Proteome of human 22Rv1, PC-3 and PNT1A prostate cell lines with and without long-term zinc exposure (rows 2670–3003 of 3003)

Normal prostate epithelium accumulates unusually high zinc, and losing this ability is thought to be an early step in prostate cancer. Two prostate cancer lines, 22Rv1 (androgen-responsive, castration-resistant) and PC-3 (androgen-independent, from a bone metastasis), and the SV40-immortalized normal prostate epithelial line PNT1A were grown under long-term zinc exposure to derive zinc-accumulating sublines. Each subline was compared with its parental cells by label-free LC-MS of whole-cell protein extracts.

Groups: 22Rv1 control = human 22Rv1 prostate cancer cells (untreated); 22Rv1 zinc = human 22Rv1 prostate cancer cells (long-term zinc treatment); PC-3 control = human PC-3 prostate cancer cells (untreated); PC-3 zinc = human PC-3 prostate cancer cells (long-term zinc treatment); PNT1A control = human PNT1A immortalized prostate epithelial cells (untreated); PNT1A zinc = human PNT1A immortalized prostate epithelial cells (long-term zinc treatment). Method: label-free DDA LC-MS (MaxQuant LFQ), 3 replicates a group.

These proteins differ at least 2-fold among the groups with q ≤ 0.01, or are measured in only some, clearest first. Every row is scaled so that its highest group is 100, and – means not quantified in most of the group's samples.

gene	accession	name	22Rv1 control	22Rv1 zinc	PC-3 control	PC-3 zinc	PNT1A control	PNT1A zinc
NDUFB7	P17568	NADH dehydrogenase [ubiquinone] 1 beta subcomplex subunit 7	100	57	46	–	–	40
BLM	P54132	RecQ-like DNA helicase BLM	53	55	100	33	97	89
TDP2	O95551	Tyrosyl-DNA phosphodiesterase 2	100	92	60	55	42	49
MED13	Q9UHV7	Mediator of RNA polymerase II transcription subunit 13	44	–	48	–	100	88
TPP1	O14773	Tripeptidyl-peptidase 1	72	87	100	75	41	60
PKMYT1	Q99640	Membrane-associated tyrosine- and threonine-specific cdc2-inhibitory kinase	80	67	–	32	73	100
RPF2	Q9H7B2	Ribosome production factor 2 homolog	64	97	87	100	50	47
ETFRF1	Q6IPR1	Electron transfer flavoprotein regulatory factor 1	100	49	–	34	–	–
SLC25A6	P12236	ADP/ATP translocase 3	69	75	100	80	48	54
UBE2R2	Q712K3	Ubiquitin-conjugating enzyme E2 R2	100	88	66	43	47	41
RUFY2	Q8WXA3	RUN and FYVE domain-containing protein 2	38	53	69	100	50	63
WBP2	Q969T9	WW domain-binding protein 2	74	79	100	34	81	89
SRP9	P49458	Signal recognition particle 9 kDa protein	80	55	64	43	100	79
WARS1	P23381	Tryptophan--tRNA ligase, cytoplasmic	45	69	57	54	100	92
XPO6	Q96QU8	Exportin-6	49	41	41	51	72	100
SLC12A9	Q9BXP2	Solute carrier family 12 member 9	86	76	50	86	56	100
TTK	P33981	Dual specificity protein kinase TTK	34	–	–	32	69	100
FXN	Q16595	Frataxin, mitochondrial	76	100	58	73	42	48
AGTRAP	Q6RW13	Type-1 angiotensin II receptor-associated protein	69	91	100	59	41	47
DNM3	Q9UQ16	Dynamin-3	91	100	75	64	40	–
IMP4	Q96G21	U3 small nucleolar ribonucleoprotein protein IMP4	72	74	100	100	43	64
ALG10B/ALG10	Q5I7T1	Dol-P-Glc:Glc(2)Man(9)GlcNAc(2)-PP-Dol alpha-1,2-glucosyltransferase	100	89	66	44	49	46
CTU2	Q2VPK5	Cytoplasmic tRNA 2-thiolation protein 2	–	–	100	84	39	47
NR2F2/NR2F1	P24468	COUP transcription factor 2	48	38	62	54	100	84
UBAP2	Q5T6F2	Ubiquitin-associated protein 2	100	72	39	59	50	48
MAN2C1	Q9NTJ4	Alpha-mannosidase 2C1	49	39	56	58	100	88
TAB1	Q15750	TGF-beta-activated kinase 1 and MAP3K7-binding protein 1	40	43	41	41	100	68
TMEM14C	Q9P0S9	Transmembrane protein 14C	36	–	84	–	100	80
FAM83D	Q9H4H8	Protein FAM83D	–	–	35	63	99	100
TEX2	Q8IWB9	Testis-expressed protein 2	–	–	100	93	46	42
ATXN2	Q99700	Ataxin-2	100	81	83	33	52	74
LNPEP	Q9UIQ6	Leucyl-cystinyl aminopeptidase	44	100	58	81	62	77
NDUFB9	Q9Y6M9	NADH dehydrogenase [ubiquinone] 1 beta subcomplex subunit 9	100	91	38	63	63	49
ACYP1	P07311	Acylphosphatase-1	43	44	50	39	96	100
VPS28	Q9UK41	Vacuolar protein sorting-associated protein 28 homolog	50	56	100	83	50	45
ACOT13	Q9NPJ3	Acyl-coenzyme A thioesterase 13	74	88	89	100	44	56
FYTTD1	Q96QD9	UAP56-interacting factor	90	55	46	100	44	40
URB1	O60287	Nucleolar pre-ribosomal-associated protein 1	60	76	61	100	44	52
PARL	Q9H300	Presenilin-associated rhomboid-like protein, mitochondrial	40	44	100	–	77	87
GINS1	Q14691	DNA replication complex GINS protein PSF1	45	44	–	–	100	95
COA6	Q5JTJ3	Cytochrome c oxidase assembly factor 6 homolog	100	73	38	42	–	–
ERLEC1	Q96DZ1	Endoplasmic reticulum lectin 1	51	49	92	87	100	77
ICMT	O60725	Protein-S-isoprenylcysteine O-methyltransferase	53	58	96	100	51	49
NCAPG	Q9BPX3	Condensin complex subunit 3	51	47	52	61	100	97
ANAPC5	Q9UJX4	Anaphase-promoting complex subunit 5	62	54	75	38	83	100
NUMBL	Q9Y6R0	Numb-like protein	37	–	56	43	94	100
NDUFB3	O43676	NADH dehydrogenase [ubiquinone] 1 beta subcomplex subunit 3	90	100	46	72	57	59
PHRF1	Q9P1Y6	PHD and RING finger domain-containing protein 1	68	39	74	100	–	51
SHARPIN	Q9H0F6	Sharpin	46	–	100	78	37	32
PXK	Q7Z7A4	PX domain-containing protein kinase-like protein	43	49	100	73	66	63
RETREG2	Q8NC44	Reticulophagy regulator 2	50	59	100	87	46	56
PUM2	Q8TB72	Pumilio homolog 2	56	47	56	73	100	99
NDUFAF1	Q9Y375	Complex I intermediate-associated protein 30, mitochondrial	53	94	100	57	–	38
UBE2S	Q16763	Ubiquitin-conjugating enzyme E2 S	42	40	–	41	77	100
MRPL33	O75394	Large ribosomal subunit protein bL33m	84	100	51	41	52	70
MIF4GD	A9UHW6	MIF4G domain-containing protein	50	100	61	36	90	83
NRM	Q8IXM6	Nurim	55	59	57	48	100	90
YIPF3	Q9GZM5	Protein YIPF3	40	76	62	100	80	64
AIDA	Q96BJ3	Axin interactor, dorsalization-associated protein	56	35	100	68	80	77
CTNNA2	P26232	Catenin alpha-2	100	89	–	–	58	45
SLC25A20	O43772	Mitochondrial carnitine/acylcarnitine carrier protein	90	61	100	45	–	–
SDHC	Q99643	Succinate dehydrogenase cytochrome b560 subunit, mitochondrial	92	100	80	48	59	73
GCLC	P48506	Glutamate--cysteine ligase catalytic subunit	91	100	80	89	47	62
LYRM7	Q5U5X0	Complex III assembly factor LYRM7	100	97	49	46	49	50
NGLY1	Q96IV0	Peptide-N(4)-(N-acetyl-beta-glucosaminyl)asparagine amidase	63	61	100	42	92	93
DENR	O43583	Density-regulated protein	35	35	100	53	37	37
CHUK	O15111	Inhibitor of nuclear factor kappa-B kinase subunit alpha	81	83	48	42	100	97
ARMC6	Q6NXE6	Armadillo repeat-containing protein 6	87	54	100	76	46	46
SERINC1	Q9NRX5	Serine incorporator 1	44	100	75	37	45	66
ANAPC2	Q9UJX6	Anaphase-promoting complex subunit 2	60	41	54	50	100	79
YOD1	Q5VVQ6	Ubiquitin thioesterase OTU1	100	97	62	48	–	–
CORO1A	P31146	Coronin-1A	53	37	100	45	74	58
TMEM168	Q9H0V1	Transmembrane protein 168	77	100	–	63	–	40
MRPL50	Q8N5N7	Large ribosomal subunit protein mL50	77	100	56	49	60	60
GRB7	Q14451	Growth factor receptor-bound protein 7	90	87	48	100	54	–
FGF2	P09038	Fibroblast growth factor 2	–	–	30	29	100	85
NECAP2	Q9NVZ3	Adaptin ear-binding coat-associated protein 2	40	51	100	61	64	56
FYCO1	Q9BQS8	FYVE and coiled-coil domain-containing protein 1	90	87	100	62	48	41
HOOK2	Q96ED9	Protein Hook homolog 2	70	59	64	100	48	41
OGT	O15294	UDP-N-acetylglucosamine--peptide N-acetylglucosaminyltransferase 110 kDa subunit	63	43	97	72	100	85
BAIAP2L1	Q9UHR4	BAR/IMD domain-containing adapter protein 2-like 1	50	67	45	100	46	67
GRHL2	Q6ISB3	Grainyhead-like protein 2 homolog	100	45	–	57	–	–
MRPL27	Q9P0M9	Large ribosomal subunit protein bL27m	86	100	48	58	70	72
IRS1	P35568	Insulin receptor substrate 1	39	–	100	53	–	74
TBC1D4	O60343	TBC1 domain family member 4	75	100	92	100	36	73
PRRC2B	Q5JSZ5	Protein PRRC2B	61	39	42	46	100	84
TAF6L	Q9Y6J9	TAF6-like RNA polymerase II p300/CBP-associated factor-associated factor 65 kDa subunit 6L	90	91	42	57	100	82
APOBEC3D	Q96AK3	DNA dC->dU-editing enzyme APOBEC-3D	–	–	42	56	91	100
MICALL1	Q8N3F8	MICAL-like protein 1	38	46	55	51	100	85
NCS1	P62166	Neuronal calcium sensor 1	46	–	–	33	100	84
EPB41	P11171	Protein 4.1	100	100	50	62	46	53
TBC1D10B	Q4KMP7	TBC1 domain family member 10B	69	47	66	55	100	83
FNDC3A	Q9Y2H6	Fibronectin type-III domain-containing protein 3A	44	49	100	65	80	–
CHD3	Q12873	Chromodomain-helicase-DNA-binding protein 3	77	51	79	100	84	46
CCDC12	Q8WUD4	Coiled-coil domain-containing protein 12	100	56	47	54	77	76
ADISSP	Q9GZN8	Adipose-secreted signaling protein	61	63	100	80	41	47
TRIP4	Q15650	Activating signal cointegrator 1	41	–	54	58	100	74
AKAP17A	Q02040	A-kinase anchor protein 17A	100	80	45	56	62	81
PLP2	Q04941	Proteolipid protein 2	–	–	100	87	49	59
CCS	O14618	Copper chaperone for superoxide dismutase	42	74	100	69	61	90
YIF1B	Q5BJH7	Protein YIF1B	38	–	–	–	–	100
SYAP1	Q96A49	Synapse-associated protein 1	43	64	100	95	69	85
VPS37A	Q8NEZ2	Vacuolar protein sorting-associated protein 37A	80	100	48	62	55	46
CTDP1	Q9Y5B0	RNA polymerase II subunit A C-terminal domain phosphatase	69	51	100	65	35	40
SLC3A2	P08195	Amino acid transporter heavy chain SLC3A2	39	82	57	100	65	48
PEX14	O75381	Peroxisomal membrane protein PEX14	65	66	100	67	45	51
CREBBP	Q92793	CREB-binding protein	65	50	47	57	100	86
TAMM41	Q96BW9	Phosphatidate cytidylyltransferase, mitochondrial	85	100	73	72	37	50
NUDT9	Q9BW91	ADP-ribose pyrophosphatase, mitochondrial	67	100	–	55	91	45
GOLPH3L	Q9H4A5	Golgi phosphoprotein 3-like	75	59	100	86	62	49
MTPAP	Q9NVV4	Poly(A) RNA polymerase, mitochondrial	98	100	74	67	47	61
DIDO1	Q9BTC0	Death-inducer obliterator 1	100	78	49	50	64	86
SCRN2	Q96FV2	Secernin-2	44	58	100	41	58	50
ATP2B4	P23634	Plasma membrane calcium-transporting ATPase 4	51	52	76	81	100	39
MAGED2	Q9UNF1	Melanoma-associated antigen D2	98	73	38	52	68	100
PEX19/DCAF8	P40855	Peroxisomal biogenesis factor 19	55	46	72	100	55	54
POGLUT2	Q6UW63	Protein O-glucosyltransferase 2	–	–	50	–	100	46
SRGAP2	O75044	SLIT-ROBO Rho GTPase-activating protein 2	47	42	46	54	79	100
TXNDC15	Q96J42	Thioredoxin domain-containing protein 15	46	42	41	43	84	100
PEX3	P56589	Peroxisomal biogenesis factor 3	65	65	77	100	47	66
SH2D4A	Q9H788	SH2 domain-containing protein 4A	63	94	48	100	98	58
ZNF830	Q96NB3	Zinc finger protein 830	81	58	–	44	100	75
MRPL21	Q7Z2W9	Large ribosomal subunit protein bL21m	98	100	49	49	54	74
LMF2	Q9BU23	Lipase maturation factor 2	55	100	35	58	97	84
TOM1	O60784	Target of Myb1 membrane trafficking protein	72	94	45	55	100	92
PTGR3	Q8N4Q0	Prostaglandin reductase 3	56	100	74	–	37	47
FAHD1	Q6P587	Oxaloacetate tautomerase FAHD1, mitochondrial	74	100	47	52	72	76
POLD3	Q15054	DNA polymerase delta subunit 3	43	44	52	51	100	86
PHC3	Q8NDX5	Polyhomeotic-like protein 3	100	94	39	50	67	63
ATP6V0D1	P61421	V-type proton ATPase subunit d 1	78	100	51	37	42	41
RPP40	O75818	Ribonuclease P protein subunit p40	71	56	95	100	46	68
TMEM87A	Q8NBN3	Transmembrane protein 87A	41	100	73	85	64	58
ABI2	Q9NYB9	Abl interactor 2	52	44	100	65	62	54
CIAO2B	Q9Y3D0	Cytosolic iron-sulfur assembly component 2B	50	53	100	88	76	75
NDUFB8	O95169	NADH dehydrogenase [ubiquinone] 1 beta subcomplex subunit 8, mitochondrial	96	100	45	69	57	51
RABEP2	Q9H5N1	Rab GTPase-binding effector protein 2	62	52	–	40	100	54
TSPAN14	Q8NG11	Tetraspanin-14	43	100	–	–	–	–
DPY30	Q9C005	Protein dpy-30 homolog	60	44	58	64	100	73
MRPL45	Q9BRJ2	Large ribosomal subunit protein mL45	91	100	50	65	64	74
SLC4A1AP	Q9BWU0	Kanadaptin	50	53	49	49	90	100
RBM26	Q5T8P6	RNA-binding protein 26	96	65	50	40	100	51
MTMR2	Q13614	Phosphatidylinositol-3,5-bisphosphate 3-phosphatase MTMR2	45	46	55	37	100	64
SAMD1	Q6SPF0	Sterile alpha motif domain-containing protein 1	100	76	37	71	64	41
ZKSCAN1	P17029	Zinc finger protein with KRAB and SCAN domains 1	100	68	–	54	40	42
SLC5A6	Q9Y289	Sodium-dependent multivitamin transporter	41	65	63	100	65	84
SUMO2	P61956	Small ubiquitin-related modifier 2	76	68	97	48	100	80
TTC38	Q5R3I4	Tetratricopeptide repeat protein 38	100	50	56	52	37	74
ATG9A	Q7Z3C6	Autophagy-related protein 9A	46	81	100	99	57	50
CGREF1	Q99674	Cell growth regulator with EF hand domain protein 1	49	96	55	100	–	–
CDS2	O95674	Phosphatidate cytidylyltransferase 2	62	70	75	48	69	100
POLR1E	Q9GZS1	DNA-directed RNA polymerase I subunit RPA49	75	89	87	100	40	48
LETMD1	Q6P1Q0	LETM1 domain-containing protein 1	84	100	61	96	51	48
AFG2B	Q9BVQ7	ATPase family gene 2 protein homolog B	82	100	78	85	57	44
SIGIRR	Q6IA17	Single Ig IL-1-related receptor	98	100	–	49	–	–
MAEA	Q7L5Y9	E3 ubiquitin-protein transferase MAEA	57	43	54	66	100	74
H1-0	P07305	Histone H1.0	65	42	100	44	89	83
TRMT2A	Q8IZ69	tRNA (uracil-5-)-methyltransferase homolog A	70	44	80	68	100	100
TASOR2	Q5VWN6	Protein TASOR 2	94	59	100	100	37	52
ATG2B	Q96BY7	Autophagy-related protein 2 homolog B	91	83	48	56	100	80
AMPD2	Q01433	AMP deaminase 2	44	46	76	100	62	50
FUCA1	P04066	Tissue alpha-L-fucosidase	75	100	44	44	56	94
MRPL32	Q9BYC8	Large ribosomal subunit protein bL32m	86	100	50	51	43	49
NSUN5	Q96P11	28S rRNA (cytosine-C(5))-methyltransferase	95	100	48	78	70	69
PI4KA	P42356	Phosphatidylinositol 4-kinase alpha	51	47	43	42	99	100
RBMY1D/RBMY1E/RBMY1B/…	P0C7P1	RNA-binding motif protein, Y chromosome, family 1 member D	100	49	–	–	–	–
PTBP2	Q9UKA9	Polypyrimidine tract-binding protein 2	65	39	–	–	100	92
HTATIP2	Q9BUP3	Protein HTATIP2	–	40	70	100	58	78
MGME1	Q9BQP7	Mitochondrial genome maintenance exonuclease 1	100	78	46	58	67	92
INPPL1	O15357	Phosphatidylinositol 3,4,5-trisphosphate 5-phosphatase 2	67	53	78	48	79	100
UPF3B	Q9BZI7	Regulator of nonsense transcripts 3B	48	45	63	100	73	83
PLCB4	Q15147	1-phosphatidylinositol 4,5-bisphosphate phosphodiesterase beta-4	79	41	100	37	–	–
NUDCD3	Q8IVD9	NudC domain-containing protein 3	89	100	67	70	48	67
RRS1	Q15050	Ribosome biogenesis regulatory protein homolog	72	100	92	93	49	51
SETD3	Q86TU7	Actin-histidine N-methyltransferase	78	91	59	43	94	100
MYL6B	P14649	Myosin light chain 6B	78	85	100	90	50	51
FAM136A	Q96C01	Protein FAM136A	77	79	100	84	50	53
HAUS6	Q7Z4H7	HAUS augmin-like complex subunit 6	53	–	100	43	57	65
ARRDC1	Q8N5I2	Arrestin domain-containing protein 1	38	100	–	–	54	–
TPD52L1	Q16890	Tumor protein D53	60	45	47	100	–	–
CCDC9	Q9Y3X0	Coiled-coil domain-containing protein 9	45	56	50	70	100	92
REEP5	Q00765	Receptor expression-enhancing protein 5	50	69	57	100	61	98
AFAP1	Q8N556	Actin filament-associated protein 1	–	–	48	100	81	44
POLR1F	Q3B726	DNA-directed RNA polymerase I subunit RPA43	99	100	54	66	40	51
MRPL18	Q9H0U6	Large ribosomal subunit protein uL18m	91	100	66	44	64	67
SMPDL3A	Q92484	Cyclic GMP-AMP phosphodiesterase SMPDL3A	72	100	–	–	–	–
COG3	Q96JB2	Conserved oligomeric Golgi complex subunit 3	70	100	69	71	49	40
WIZ	O95785	Protein Wiz	78	68	48	46	100	54
H3C15/H3-4/H3-3A/…	Q71DI3	Histone H3.2	100	89	96	42	92	75
SLC44A1	Q8WWI5	Choline transporter-like protein 1	58	100	–	39	63	41
ZNF787	Q6DD87	Zinc finger protein 787	45	55	61	100	74	66
CCP110	O43303	Centriolar coiled-coil protein of 110 kDa	56	45	–	–	95	100
RPP38	P78345	Ribonuclease P protein subunit p38	59	47	88	100	–	–
EPHX4	Q8IUS5	Epoxide hydrolase 4	82	38	–	100	45	57
DROSHA	Q9NRR4	Ribonuclease 3	53	47	100	72	71	63
WDR44	Q5JSH3	WD repeat-containing protein 44	69	70	100	82	45	58
LPCAT3	Q6P1A2	Lysophospholipid acyltransferase 5	100	58	43	47	62	65
SUGP2	Q8IX01	SURP and G-patch domain-containing protein 2	72	58	49	50	100	94
ITPRID2	P28290	Protein ITPRID2	78	48	98	100	96	97
CHRAC1	Q9NRG0	Chromatin accessibility complex protein 1	50	49	66	59	100	78
DDX28	Q9NUL7	Probable ATP-dependent RNA helicase DDX28	100	87	–	–	49	70
HSDL1	Q3SXM5	Inactive hydroxysteroid dehydrogenase-like protein 1	70	69	70	45	100	82
STK25	O00506	Serine/threonine-protein kinase 25	63	–	41	46	63	100
UBL3	O95164	Ubiquitin-like protein 3	42	100	43	–	–	–
RALB	P11234	Ras-related protein Ral-B	53	61	48	79	100	75
CDK12	Q9NYV4	Cyclin-dependent kinase 12	62	48	57	52	81	100
ITGA5	P08648	Integrin alpha-5	–	–	39	–	100	58
CMSS1	Q9BQ75	Protein CMSS1	49	55	64	100	82	79
PIP5K1A	Q99755	Phosphatidylinositol 4-phosphate 5-kinase type-1 alpha	100	69	49	–	73	56
MAPKAP1	Q9BPZ7	Target of rapamycin complex 2 subunit MAPKAP1	49	56	60	40	–	100
TMX2	Q9Y320	Thioredoxin-related transmembrane protein 2	51	82	48	100	48	–
SPOUT1	Q5T280	28S rRNA (uridine-N(3))-methyltransferase	55	76	46	53	99	100
PDPK1/PDPK2P	O15530	3-phosphoinositide-dependent protein kinase 1	86	79	49	63	100	99
GON7	Q9BXV9	EKC/KEOPS complex subunit GON7	72	58	100	47	55	80
ANKLE2	Q86XL3	Ankyrin repeat and LEM domain-containing protein 2	68	56	42	44	100	94
NDUFAF7	Q7L592	Protein arginine methyltransferase NDUFAF7, mitochondrial	75	100	67	66	39	55
ILVBL	A1L0T0	2-hydroxyacyl-CoA lyase 2	69	68	90	100	96	50
SEPHS2	Q99611	Selenide, water dikinase 2	91	100	66	85	–	44
IFIT3	O14879	Interferon-induced protein with tetratricopeptide repeats 3	–	–	–	59	52	100
USP25	Q9UHP3	Ubiquitin carboxyl-terminal hydrolase 25	47	–	86	100	65	–
TST	Q16762	Thiosulfate sulfurtransferase	95	92	55	100	41	50
BORCS5	Q969J3	BLOC-1-related complex subunit 5	93	100	47	63	57	53
PDRG1	Q9NUG6	p53 and DNA damage-regulated protein 1	67	67	91	100	45	62
SHROOM1	Q2M3G4	Protein Shroom1	74	49	52	41	87	100
RALGAPA1	Q6GYQ0	Ral GTPase-activating protein subunit alpha-1	100	46	41	42	80	55
NT5DC3	Q86UY8	5'-nucleotidase domain-containing protein 3	93	54	100	78	47	49
POLD1	P28340	DNA polymerase delta catalytic subunit	53	45	51	47	100	94
MUC1	P15941	Mucin-1	–	–	–	42	100	40
RBBP9	O75884	Serine hydrolase RBBP9	49	55	100	43	71	52
MRPL40	Q9NQ50	Large ribosomal subunit protein mL40	90	100	53	47	52	77
DPF2	Q92785	Zinc finger protein ubi-d4	48	–	67	100	81	71
CEP97	Q8IW35	Centrosomal protein of 97 kDa	79	65	45	–	100	93
FCHO2	Q0JRZ9	F-BAR domain only protein 2	100	98	65	47	64	70
DBI	P07108	Acyl-CoA-binding protein	54	53	45	82	100	59
SLC7A11	Q9UPY5	Cystine/glutamate transporter	–	100	51	40	53	71
LYRM2	Q9NU23	LYR motif-containing protein 2	67	67	42	42	100	75
SEC11C	Q9BY50	Signal peptidase complex catalytic subunit SEC11C	100	84	50	56	–	–
RECQL4	O94761	ATP-dependent DNA helicase Q4	46	–	55	–	100	48
FKBP10	Q96AY3	Peptidyl-prolyl cis-trans isomerase FKBP10	54	46	55	44	100	72
CLUH	O75153	Clustered mitochondria protein homolog	70	66	49	100	58	84
CFAP36	Q96G28	Cilia- and flagella-associated protein 36	82	100	48	54	59	75
TM9SF2	Q99805	Transmembrane 9 superfamily member 2	53	100	57	64	52	44
DUS1L	Q6P1R4	tRNA-dihydrouridine(16/17) synthase [NAD(P)(+)]-like	100	70	61	61	52	42
NUDT15	Q9NV35	Nucleotide triphosphate diphosphatase NUDT15	–	–	50	46	100	45
CTAG2	O75638	Cancer/testis antigen 2	50	100	–	–	–	–
PRKAR2B	P31323	cAMP-dependent protein kinase type II-beta regulatory subunit	75	49	–	–	74	100
DNMT3A	Q9Y6K1	DNA (cytosine-5)-methyltransferase 3A	100	70	–	–	58	47
NDUFC2/NDUFC2-KCTD14	O95298	NADH dehydrogenase [ubiquinone] 1 subunit C2	100	93	51	92	70	49
GRSF1	Q12849	G-rich sequence factor 1	82	74	99	100	57	47
TCF20	Q9UGU0	Transcription factor 20	73	71	49	55	100	86
RANBP9	Q96S59	Ran-binding protein 9	54	48	58	65	100	86
PCYOX1L	Q8NBM8	Prenylcysteine oxidase 1-like	90	100	77	54	46	66
CCDC127	Q96BQ5	Coiled-coil domain-containing protein 127	43	47	–	100	71	–
RPUSD2	Q8IZ73	Pseudouridylate synthase RPUSD2	42	42	100	59	49	57
RAB2B	Q8WUD1	Ras-related protein Rab-2B	–	–	100	43	74	63
CALM3/CALM2/CALM1	P0DP25	Calmodulin-3	55	48	74	85	83	100
NAXD	Q8IW45	ATP-dependent (S)-NAD(P)H-hydrate dehydratase	68	69	48	100	49	50
SPCS1	Q9Y6A9	Signal peptidase complex subunit 1	77	100	43	63	67	53
RWDD4	Q6NW29	RWD domain-containing protein 4	67	100	48	54	58	43
LENG1	Q96BZ8	Leukocyte receptor cluster member 1	67	47	56	100	94	70
ARHGEF2	Q92974	Rho guanine nucleotide exchange factor 2	45	65	76	100	85	93
KYAT3	Q6YP21	Kynurenine--oxoglutarate transaminase 3	49	63	47	71	83	100
TM9SF3	Q9HD45	Transmembrane 9 superfamily member 3	62	85	48	65	100	62
HLA-H	P01893	Putative HLA class I histocompatibility antigen, alpha chain H	–	–	40	65	100	43
MED12	Q93074	Mediator of RNA polymerase II transcription subunit 12	77	64	61	46	97	100
GRB10	Q13322	Growth factor receptor-bound protein 10	45	–	60	98	–	100
ELAC2	Q9BQ52	Zinc phosphodiesterase ELAC protein 2	69	56	49	67	73	100
RTL8A	Q9BWD3	Retrotransposon Gag-like protein 8A	90	100	77	47	–	–
PAFAH2	Q99487	Platelet-activating factor acetylhydrolase 2, cytoplasmic	49	89	100	43	–	–
WARS2	Q9UGM6	Tryptophan--tRNA ligase, mitochondrial	63	48	49	100	60	66
DHRS1	Q96LJ7	Dehydrogenase/reductase SDR family member 1	100	75	85	48	67	68
ATP6AP1	Q15904	V-type proton ATPase subunit S1	47	100	85	88	57	52
MRPL47	Q9HD33	Large ribosomal subunit protein uL29m	98	100	49	56	57	66
PM20D2	Q8IYS1	Xaa-Arg dipeptidase	45	–	58	54	77	100
PARP2	Q9UGN5	Poly [ADP-ribose] polymerase 2	52	47	84	76	82	100
ZMYND8	Q9ULU4	MYND-type zinc finger-containing chromatin reader ZMYND8	48	100	92	70	88	94
NAA16	Q6N069	N-alpha-acetyltransferase 16, NatA auxiliary subunit	98	68	100	75	–	43
KATNB1	Q9BVA0	Katanin p80 WD40 repeat-containing subunit B1	–	46	100	65	73	47
TRAPPC12	Q8WVT3	Trafficking protein particle complex subunit 12	94	100	48	56	53	65
CHEK1	O14757	Serine/threonine-protein kinase Chk1	44	–	–	–	100	86
PTPN9	P43378	Tyrosine-protein phosphatase non-receptor type 9	50	45	100	52	70	94
PLA2G15	Q8NCC3	Lysosomal phospholipase A and acyltransferase	–	–	–	46	83	100
EPB41L5	Q9HCM4	Band 4.1-like protein 5	92	100	48	63	47	68
FLVCR1	Q9Y5Y0	Choline/ethanolamine transporter FLVCR1	100	85	–	–	52	46
ADD2	P35612	Beta-adducin	62	–	44	100	81	89
SPAG7	O75391	Sperm-associated antigen 7	100	58	49	52	97	75
RBSN	Q9H1K0	Rabenosyn-5	80	90	100	93	56	46
GCFC2	P16383	Intron Large complex component GCFC2	100	82	80	66	46	72
HIP1R	O75146	Huntingtin-interacting protein 1-related protein	96	48	75	100	70	78
PDZD8	Q8NEN9	PDZ domain-containing protein 8	–	89	100	–	–	46
MEF2D	Q14814	Myocyte-specific enhancer factor 2D	100	87	60	45	63	65
DNAJC2	Q99543	DnaJ homolog subfamily C member 2	63	50	62	80	83	100
MTRR	Q9UBK8	Methionine synthase reductase	50	–	–	51	100	77
HDGFL3	Q9Y3E1	Hepatoma-derived growth factor-related protein 3	61	72	91	46	100	77
ADI1	Q9BV57	Acireductone dioxygenase	100	84	46	58	58	73
EMSY	Q7Z589	BRCA2-interacting transcriptional repressor EMSY	61	46	86	100	72	70
CHMP1A	Q9HD42	Charged multivesicular body protein 1a	58	49	62	–	91	100
SLMAP	Q14BN4	Sarcolemmal membrane-associated protein	100	70	68	47	54	47
VPS39	Q96JC1	Vam6/Vps39-like protein	75	82	100	45	63	58
UTP25	Q68CQ4	U3 small nucleolar RNA-associated protein 25 homolog	85	100	89	77	48	53
TASOR	Q9UK61	Protein TASOR	58	45	100	69	49	65
DHX35	Q9H5Z1	Probable ATP-dependent RNA helicase DHX35	–	51	98	46	74	100
POLR3F	Q9H1D9	DNA-directed RNA polymerase III subunit RPC6	77	100	54	46	57	82
SCAI	Q8N9R8	Protein SCAI	72	93	46	–	100	68
FAM3C	Q92520	Protein FAM3C	49	78	52	100	95	85
CARS2	Q9HA77	Probable cysteine--tRNA ligase, mitochondrial	100	94	51	57	48	54
PHF5A	Q7RTV0	PHD finger-like domain-containing protein 5A	95	22	–	–	37	100
TRAPPC1	Q9Y5R8	Trafficking protein particle complex subunit 1	100	98	55	47	79	57
TXLNG	Q9NUQ3	Gamma-taxilin	50	47	74	100	52	53
BAK1	Q16611	Bcl-2 homologous antagonist/killer	79	100	93	58	48	86
BCL10	O95999	B-cell lymphoma/leukemia 10	–	–	100	60	48	–
PARP4	Q9UKK3	Protein mono-ADP-ribosyltransferase PARP4	49	77	50	69	67	100
WDR5	P61964	WD repeat-containing protein 5	79	77	49	55	100	88
GTF2H2C/GTF2H2	Q6P1K8	General transcription factor IIH subunit 2-like protein	74	64	100	57	49	75
RABAC1	Q9UI14	Prenylated Rab acceptor protein 1	73	100	50	56	60	61
TUBGCP4	Q9UGJ1	Gamma-tubulin complex component 4	72	86	100	49	68	61
VPS52	Q8N1B4	Vacuolar protein sorting-associated protein 52 homolog	73	70	68	100	59	49
UFSP2	Q9NUQ7	Ufm1-specific protease 2	100	96	50	66	67	50
POMGNT2	Q8NAT1	Protein O-linked-mannose beta-1,4-N-acetylglucosaminyltransferase 2	77	76	100	84	48	55
DGUOK	Q16854	Deoxyguanosine kinase, mitochondrial	–	–	53	49	100	99
CAPN5	O15484	Calpain-5	59	–	80	50	100	89
DERA	Q9Y315	Deoxyribose-phosphate aldolase	78	87	–	–	100	100
TYMP	P19971	Thymidine phosphorylase	55	63	58	100	–	–
EHD2	Q9NZN4	EH domain-containing protein 2	–	–	–	–	100	81
SSX2	Q16385	Protein SSX2	100	56	–	–	–	–
CASP1	P29466	Caspase-1	–	–	–	–	100	74
PON1	P27169	Serum paraoxonase/arylesterase 1	90	100	–	–	–	–
ALDH16A1	Q8IZ83	Aldehyde dehydrogenase family 16 member A1	88	80	–	–	100	74
NRP1	O14786	Neuropilin-1	–	–	93	100	–	–
SLC43A2	Q8N370	Large neutral amino acids transporter small subunit 4	100	–	–	–	–	90
APLP1	P51693	Amyloid beta precursor like protein 1	–	100	–	–	–	–
MFSD4A	Q8N468	Major facilitator superfamily domain-containing protein 4A	–	100	–	–	–	–
SNCG	O76070	Gamma-synuclein	100	–	–	–	–	–
S100A9	P06702	Protein S100-A9	–	–	–	100	–	–
EXT1	Q16394	Exostosin-1	–	–	–	100	–	–